Title: Plasma metabolites over the first week after major traumatic bleeding in humans, by prehospital plasma or saline resuscitation

Adults with major bleeding after trauma were randomized in the ambulance to receive either two units of thawed plasma or the standard normal saline as their first resuscitation fluid. Blood plasma was drawn at the scene before any treatment, on arrival in the emergency department, and repeatedly over the following seven days, then profiled by reversed-phase LC-MS in negative ion mode. Field samples precede treatment, so any differences between arms at the scene reflect baseline variation rather than treatment effects, and patients in both arms may also have received in-hospital transfusions and other care.

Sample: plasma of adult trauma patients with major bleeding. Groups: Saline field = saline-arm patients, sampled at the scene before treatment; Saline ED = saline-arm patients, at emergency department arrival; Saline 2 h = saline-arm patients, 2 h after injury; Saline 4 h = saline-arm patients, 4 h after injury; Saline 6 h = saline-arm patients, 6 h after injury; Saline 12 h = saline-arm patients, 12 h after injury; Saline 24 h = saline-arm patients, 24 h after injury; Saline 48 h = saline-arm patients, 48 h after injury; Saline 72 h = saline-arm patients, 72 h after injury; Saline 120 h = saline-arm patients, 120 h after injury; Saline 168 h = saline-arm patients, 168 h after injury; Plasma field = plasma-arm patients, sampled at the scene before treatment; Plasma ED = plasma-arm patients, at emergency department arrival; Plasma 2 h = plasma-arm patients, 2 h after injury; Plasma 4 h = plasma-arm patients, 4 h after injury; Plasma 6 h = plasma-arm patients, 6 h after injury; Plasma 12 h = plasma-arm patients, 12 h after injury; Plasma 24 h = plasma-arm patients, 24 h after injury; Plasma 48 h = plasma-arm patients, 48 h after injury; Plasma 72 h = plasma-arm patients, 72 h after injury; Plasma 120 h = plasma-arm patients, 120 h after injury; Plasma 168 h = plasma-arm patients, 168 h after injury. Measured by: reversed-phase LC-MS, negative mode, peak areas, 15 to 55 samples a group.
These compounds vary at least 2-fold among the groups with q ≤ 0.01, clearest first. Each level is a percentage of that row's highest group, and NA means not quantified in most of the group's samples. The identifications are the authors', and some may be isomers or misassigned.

Metabolite	Saline field	Saline ED	Saline 2 h	Saline 4 h	Saline 6 h	Saline 12 h	Saline 24 h	Saline 48 h	Saline 72 h	Saline 120 h	Saline 168 h	Plasma field	Plasma ED	Plasma 2 h	Plasma 4 h	Plasma 6 h	Plasma 12 h	Plasma 24 h	Plasma 48 h	Plasma 72 h	Plasma 120 h	Plasma 168 h
Mannitol	6	7	85	72	35	8	5	5	3	3	4	4	8	100	59	39	24	5	4	4	4	3
Arabitol	100	70	80	58	42	34	22	19	17	16	27	78	76	60	54	49	31	21	21	21	19	20
Lactic acid	86	95	69	58	55	45	35	27	20	26	32	100	95	82	67	71	47	41	32	33	24	25
Succinic acid	84	100	50	51	34	35	28	31	26	29	37	95	81	41	46	44	40	36	30	35	27	30
Palmitoleic acid	22	22	40	60	61	91	59	72	50	39	67	23	24	54	71	75	100	66	47	32	42	27
Malic acid	90	100	67	64	60	55	45	44	38	42	46	99	93	68	74	67	55	52	40	47	45	43
Dehydroascorbic acid	92	75	72	97	67	70	42	47	43	48	60	98	100	77	82	75	59	54	46	48	47	44
Myristic acid	50	48	55	85	70	100	60	71	58	42	68	52	46	82	92	92	92	82	55	43	49	32
FA 18:1	42	32	54	73	71	94	71	75	62	54	84	37	38	72	82	87	100	82	63	54	61	52
Eicosapentaenoic acid	44	43	56	74	66	100	59	60	41	28	57	45	42	56	70	74	66	54	38	32	41	35
gamma-Linolenic acid	31	29	43	59	64	93	55	57	45	27	51	35	38	59	81	87	100	71	49	51	56	39
Inosine	69	70	57	51	24	39	27	37	26	36	40	100	66	46	63	60	38	42	43	34	27	35
Conjugated linoleic acid	43	34	52	69	67	93	57	75	58	36	90	35	41	73	82	94	100	71	62	52	60	48
Arachidonic acid	67	40	55	96	73	100	71	62	54	48	70	56	43	58	82	84	96	83	52	49	42	37
Sucrose	68	83	74	68	46	37	39	24	28	34	49	73	90	100	83	59	53	34	21	29	54	32
Docosapentaenoic acid	53	37	55	83	75	100	67	73	52	39	72	48	42	65	85	96	82	78	58	53	44	39
LPI 18:1	86	72	80	69	61	73	47	43	42	43	72	100	76	66	71	70	65	48	50	54	56	52
Lauric acid	56	52	57	84	69	100	58	62	52	52	55	61	57	76	87	79	88	74	49	42	55	38
LPI 16:1	100	87	64	85	67	91	59	45	40	32	66	79	47	51	67	70	58	63	40	33	42	23
Glyceraldehyde 3-phosphate	81	52	50	42	64	73	78	100	76	74	82	48	52	47	49	59	51	63	73	66	80	91
Pyrophosphate	87	91	81	85	77	90	80	59	59	65	98	84	82	90	78	91	90	87	47	56	100	95

Lactate, succinate and malate are highest at the scene and on arrival and fall over the following one to three days in both arms, then level off or rise slightly by days 5 to 7, consistent with recovery from the hypoperfusion of hemorrhagic shock. Mannitol rises sharply at 2 to 4 h and then returns to low levels, a pattern that fits its use in red cell storage additive solutions or as osmotic therapy rather than endogenous production. Several free fatty acids, including palmitoleic, gamma-linolenic and arachidonic acid, peak between about 4 and 24 h after injury.